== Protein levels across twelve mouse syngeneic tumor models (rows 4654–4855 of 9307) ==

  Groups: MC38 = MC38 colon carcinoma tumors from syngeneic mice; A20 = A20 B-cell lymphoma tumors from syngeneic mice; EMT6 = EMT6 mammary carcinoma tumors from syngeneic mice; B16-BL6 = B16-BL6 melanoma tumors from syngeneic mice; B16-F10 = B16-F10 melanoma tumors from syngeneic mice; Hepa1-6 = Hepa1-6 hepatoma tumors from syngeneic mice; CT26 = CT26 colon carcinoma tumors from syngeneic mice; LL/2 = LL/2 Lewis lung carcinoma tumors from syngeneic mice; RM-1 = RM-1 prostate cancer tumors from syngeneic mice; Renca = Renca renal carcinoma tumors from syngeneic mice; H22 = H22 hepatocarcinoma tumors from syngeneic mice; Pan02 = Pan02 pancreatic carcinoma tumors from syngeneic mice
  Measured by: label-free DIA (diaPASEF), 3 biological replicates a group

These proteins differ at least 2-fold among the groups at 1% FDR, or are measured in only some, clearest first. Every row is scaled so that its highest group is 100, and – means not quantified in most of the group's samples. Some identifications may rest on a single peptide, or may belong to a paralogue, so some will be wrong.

gene	MC38	A20	EMT6	B16-BL6	B16-F10	Hepa1-6	CT26	LL/2	RM-1	Renca	H22	Pan02
Fip1l1	22	42	37	69	85	30	44	34	100	44	41	24
Raet1b	–	73	25	–	–	–	29	–	–	100	5	–
Mrpl23	72	74	29	77	100	51	58	59	66	62	35	40
Tlr6	32	100	49	44	10	29	50	34	27	32	26	48
Ntaq1	43	100	91	28	27	29	57	37	26	47	69	86
Usp11	19	53	31	10	29	18	66	17	33	21	13	100
Tra2a	56	79	44	65	100	30	45	59	68	34	50	33
Atp13a1	38	55	49	81	100	43	58	54	48	51	29	42
Arfrp1	44	67	51	53	100	33	41	57	51	50	27	43
Coro7	72	87	61	100	66	81	48	65	28	71	81	88
Ptpn13	19	25	36	31	42	24	72	25	28	69	48	100
Ociad1	56	49	34	77	100	33	58	45	70	40	32	39
Xpc	40	35	30	42	56	100	54	45	38	45	98	43
Trmt1	82	64	58	35	32	77	71	55	42	53	100	37
Stard7	46	75	34	75	100	33	46	77	49	48	45	31
Nutf2	70	100	86	34	25	97	72	70	80	63	74	54
Tcof1	45	73	40	24	30	30	36	36	37	33	100	23
Lemd2	100	30	59	83	93	86	67	97	89	47	64	92
Ago1	51	75	84	40	38	100	84	67	62	49	49	98
Memo1	83	43	87	52	34	100	84	73	82	55	45	70
Cox7a2	17	58	37	63	100	43	50	51	36	57	54	44
Syngr3	–	6	–	–	15	–	–	100	–	–	–	7
Tmem106a	100	23	84	57	28	40	61	52	46	61	49	59
Abcf2	86	100	87	74	68	37	57	62	51	76	61	48
Rdh12	38	100	60	53	31	24	30	49	31	68	42	36
Yrdc	68	68	69	47	28	100	68	65	49	33	88	37
Hikeshi	45	59	43	27	26	63	37	28	36	42	100	52
Nup58	41	100	33	34	43	45	42	49	48	34	41	31
Psap	56	26	49	52	49	38	25	40	21	100	44	36
Trim36	100	34	74	27	23	98	68	46	47	58	99	81
Sned1	11	–	33	100	13	21	–	80	22	73	20	93
Lipt1	65	47	31	26	41	100	80	79	40	38	39	44
Atg16l1	67	65	59	39	31	96	67	80	49	100	71	73
Chst2	100	18	73	38	13	14	–	17	59	–	6	40
Tvp23b	34	43	46	100	93	60	47	38	45	38	33	25
Ppp2r5a	46	76	50	45	36	53	67	66	59	100	49	78
Spindoc	81	35	64	45	44	91	47	18	100	–	92	53
Zgpat	26	100	35	43	53	47	34	49	80	33	56	37
Tmem168	43	36	50	93	100	44	58	73	30	40	37	44
Cltb	32	33	60	61	51	86	100	30	49	47	48	70
Ppp1r7	59	99	73	47	32	79	88	80	58	100	97	97
Znrd2	53	100	83	45	38	77	100	94	69	33	96	55
Yipf4	53	33	50	79	100	28	41	44	44	54	48	43
Rb1	44	92	56	35	31	50	90	55	48	30	100	62
Hsd17b12	62	52	43	82	100	39	94	57	69	54	44	32
Tbc1d13	64	39	42	50	33	62	34	66	49	37	66	100
Prmt9	70	96	58	42	31	36	51	37	37	38	100	55
Ncbp1	71	100	37	59	85	48	55	75	73	54	57	45
Kif15	87	100	51	53	57	34	66	87	46	32	76	39
Psmg4	36	73	57	44	31	88	50	48	37	62	100	41
Tmem67	62	50	61	83	100	25	62	51	46	55	42	70
Cacybp	45	66	62	58	38	64	57	92	39	31	100	42
Wdfy2	59	25	66	52	31	41	56	100	53	56	43	90
Dnaja4	33	35	100	36	40	35	27	30	43	35	39	93
Ccr5	100	26	75	15	22	24	68	57	12	43	65	73
Timm17a	47	54	33	89	100	25	37	31	35	49	43	21
Ndufa8	50	44	33	58	100	30	48	38	35	57	25	36
Ormdl2	34	64	42	75	100	49	68	61	37	78	27	31
Sacs	41	35	59	42	49	83	72	95	100	85	45	59
Sh2d3c	28	100	71	41	25	56	52	46	40	57	63	51
Mlh1	52	100	32	57	74	53	60	79	60	48	47	38
Atp5f1c	49	62	42	98	100	42	57	49	46	44	32	40
Cers5	68	37	65	100	92	32	75	59	72	71	37	51
Dhrs1	100	82	44	39	56	29	77	64	46	67	40	89
Coa7	78	100	37	44	78	84	40	51	70	41	49	35
Cyp20a1	74	36	45	63	79	39	100	97	59	64	33	67
Prf1	15	32	13	–	–	9	100	19	36	3	13	16
Lcmt2	20	100	22	–	17	21	36	–	17	60	–	15
Slc35e2a	12	100	18	37	30	14	16	22	18	54	11	14
Znf48	37	100	22	24	47	81	28	31	48	27	32	31
Acadvl	54	39	32	43	43	88	52	50	88	83	51	100
Golt1b	66	40	61	85	100	60	67	56	49	52	28	47
Bud13	47	69	31	76	93	32	32	47	100	46	85	24
Mrpl37	76	83	32	82	100	63	56	76	73	55	38	44
Kdm1b	35	100	29	29	28	49	41	40	28	33	38	33
Ccl9	21	19	100	20	17	28	27	31	13	36	46	10
Tppp	59	100	–	63	45	70	66	–	67	90	17	94
Ipo11	61	100	42	48	48	50	39	61	44	32	77	41
Q80WR5	13	44	27	37	27	24	14	26	42	50	100	20
Znf462	52	40	53	33	78	68	50	83	95	43	100	76
Tp53bp1	27	54	50	39	50	40	32	32	100	45	32	43
Erp29	59	100	66	53	48	35	55	44	35	33	51	68
Ccne1	40	80	45	73	53	19	62	39	47	100	48	32
Pak1ip1	40	82	58	37	39	63	74	80	68	40	100	31
Magoh/Magohb	60	100	47	53	68	45	54	67	57	30	54	46
Cldn3	–	–	–	–	–	59	–	–	–	100	2	–
Stau1	57	34	53	44	55	63	47	53	100	81	78	59
Atp2a2	40	52	36	73	100	36	50	35	47	41	27	33
Tmem268	–	25	20	74	100	12	–	15	18	20	13	18
Dhx36	48	76	39	67	65	42	49	67	100	37	61	42
Mug2	18	27	72	40	28	26	29	9	26	39	100	31
Pccb	51	89	58	65	100	32	85	67	37	95	83	65
Fhit	–	20	–	58	13	100	–	–	–	–	–	4
Golph3	100	51	62	61	56	82	39	33	52	86	56	56
Parp16	39	14	53	42	64	14	26	100	27	20	25	24
Lpin1	32	40	63	88	100	80	59	93	89	49	47	59
Ankrd54	31	100	48	47	51	34	51	64	55	93	100	47
Uvrag	56	100	57	54	52	37	33	48	30	64	40	50
Slc35a2	32	43	43	84	100	49	60	20	31	56	41	54
Myorg	50	21	42	57	30	54	31	65	27	68	100	42
Mob3b	52	18	100	48	47	84	14	22	49	29	–	90
Gucy1b1	28	19	19	32	33	100	10	35	14	29	17	19
Sgcb	19	11	18	100	53	18	20	92	15	18	26	56
Idnk	91	63	94	29	13	78	32	33	24	51	56	100
Kif20b	68	95	40	60	56	51	51	68	48	24	100	33
Zfand2a	24	17	29	26	–	84	41	13	38	100	58	18
Blvrb	34	40	35	28	18	100	38	34	16	49	35	40
Cluh	69	48	39	66	43	54	37	43	49	34	100	37
Lmbr1	–	–	36	80	100	–	–	47	38	10	–	35
Rhbdd3	46	45	55	55	71	38	45	100	46	81	20	56
Pigx	45	100	36	85	89	26	34	65	51	45	41	37
Nfya	20	77	31	56	54	100	51	41	78	44	66	22
Nsun4	79	71	40	58	67	100	66	73	51	43	29	44
Mrpl18	76	79	33	85	100	48	65	64	60	57	41	40
Dipk1a	52	28	53	45	31	24	53	40	33	100	28	56
Tmem70	51	43	27	75	100	35	31	48	53	45	25	29
Rubcn	31	100	59	29	23	64	33	25	22	81	56	34
Ube2s	38	100	25	67	35	35	41	34	33	33	79	23
Pdcd2	100	81	36	49	60	58	52	38	81	49	76	40
Erlec1	24	50	45	58	100	31	44	51	61	65	48	53
Mrpl50	73	71	28	75	100	49	55	65	56	57	44	34
Prkab2	70	29	63	56	50	41	73	50	64	54	34	100
Pex14	65	45	31	75	96	42	100	49	75	56	66	31
Ebf3	13	100	26	14	11	16	13	30	–	–	10	26
Slc4a11	–	–	–	30	–	100	–	13	36	57	13	8
Egfl7	47	21	39	100	46	16	17	39	17	8	54	16
Rbm5	46	79	44	72	100	42	44	61	72	31	48	48
Armcx2	100	–	–	47	43	15	–	15	12	31	12	11
Hnrnpc	33	70	37	62	100	29	31	32	82	36	35	30
Tmem186	78	98	25	81	100	45	50	35	48	91	33	36
Higd1a	39	31	38	75	100	25	44	26	16	61	55	19
Snx6	59	42	68	44	33	59	50	100	68	65	46	81
Psme3	93	75	40	54	49	84	37	59	60	39	100	36
Ubap1	57	33	66	53	41	93	39	39	72	76	100	56
Bop1	50	100	38	60	80	37	53	84	74	29	39	32
Pnn	71	94	45	64	100	36	56	95	74	35	39	49
Dlgap4	38	32	62	36	32	100	40	35	63	64	54	51
Rce1	100	51	41	60	43	36	45	56	36	21	37	31
Phlpp2	67	100	59	61	56	50	49	69	25	54	54	42
Vps54	87	23	36	42	42	81	29	43	39	63	100	50
Vdac1	27	28	35	90	100	52	42	39	44	33	35	32
Asb3	42	64	33	27	30	45	43	84	100	31	73	64
Lrrc14	30	59	43	48	41	39	48	65	48	100	64	65
Slc2a6	99	42	100	96	65	25	63	65	23	81	67	51
Ighg2a	26	47	36	23	26	56	18	34	6	15	54	100
Kri1	52	64	39	58	72	35	50	95	100	38	52	28
Cox15	34	41	40	89	100	42	64	35	26	52	39	25
Emd	100	38	56	35	50	45	76	70	84	32	36	47
Dpt	24	33	61	47	48	42	16	90	38	19	97	100
Stk4	49	100	59	38	32	78	34	43	41	64	72	60
Xylt2	40	30	72	42	57	30	35	95	41	100	36	55
Grin3b	31	27	54	28	34	55	64	50	18	79	100	45
Fmr1	100	62	32	97	83	54	60	69	90	51	55	54
Mgmt	5	4	6	–	–	100	5	19	3	3	3	4
Engase	100	81	57	90	62	49	41	31	69	89	36	97
Mrpl49	74	80	29	89	100	51	55	67	51	55	40	36
Vhl	82	62	43	66	49	53	35	30	32	100	47	63
Zfand5	100	27	31	52	37	46	20	59	75	33	44	39
Mtx1	40	38	34	77	100	33	55	56	41	58	42	29
Taf7	53	100	34	38	36	51	56	37	46	31	48	29
Eef1akmt2	53	29	61	46	33	100	29	34	53	63	44	66
Adprh	98	81	46	52	34	59	38	77	71	45	59	100
Pdcd6ip	87	34	82	63	63	90	85	100	71	84	89	69
Trerf1	30	40	44	34	69	15	48	72	100	53	46	19
Akr7a2	33	52	48	55	42	100	50	55	39	91	59	76
Scai	57	57	60	46	53	42	45	47	87	37	24	100
Pfkl	27	55	100	71	63	57	36	37	46	54	55	38
Atp12a	20	47	37	97	100	29	59	37	36	74	44	27
Snn	64	8	41	69	100	–	54	51	20	95	9	29
Thoc5	84	100	41	59	82	38	66	81	83	42	36	56
Cox18	–	100	63	40	35	25	71	18	15	46	37	17
Washc5	76	48	71	58	37	73	54	59	41	100	57	61
Reep3	42	29	57	100	100	39	49	54	80	55	28	62
P01631	17	10	73	23	25	39	38	26	17	24	100	44
Mrpl41	71	70	32	75	100	46	53	55	58	65	36	40
Polr1a	48	84	39	49	55	45	56	100	61	39	73	31
Trappc14	75	51	100	32	51	88	63	54	31	94	96	82
Eva1b	31	16	95	100	85	90	66	48	59	46	43	16
Fastkd2	66	82	31	62	79	100	67	71	53	73	50	43
Ercc3	59	100	43	30	57	64	51	47	75	43	53	38
Malsu1	58	89	37	94	100	65	90	48	69	82	76	31
Ppp1r14b	52	39	78	29	23	66	53	95	94	39	59	100
Ywhah	57	51	84	48	29	100	66	84	72	58	69	80
Lzts3	–	–	–	–	6	–	–	–	–	100	4	–
R3hcc1	58	52	77	37	27	78	42	43	52	58	70	100
Gnl3	89	100	56	69	86	64	84	68	99	51	47	30
Tra2b	64	100	52	67	93	27	50	71	96	41	35	44
Fam91a1	50	37	64	59	45	100	55	38	48	59	48	72
Srd5a1	19	–	–	31	18	19	15	65	26	7	100	50
Cytip	14	12	10	–	–	15	45	16	12	100	9	10
Zwilch	78	59	48	92	76	41	100	62	31	54	65	39
St7	36	29	42	100	100	33	65	51	47	46	35	40
Glcci1	22	56	35	100	62	77	26	19	17	–	25	31
Ube2h	41	37	47	55	31	62	42	35	37	100	94	67
Hsd17b4	84	57	59	70	100	32	98	93	42	84	41	68
Thumpd1	66	61	30	37	28	100	39	43	53	33	54	46
Ramp2	12	12	–	12	18	9	11	25	10	100	–	8
Rdx	58	33	80	58	35	88	51	61	79	66	100	87
Hlcs	34	100	42	43	55	47	50	56	20	77	24	53
Akt2	38	87	64	41	32	76	61	43	54	100	56	85
Jade2	27	100	29	44	35	64	71	87	64	22	35	51
Thoc7	87	100	42	60	80	43	68	82	78	43	33	53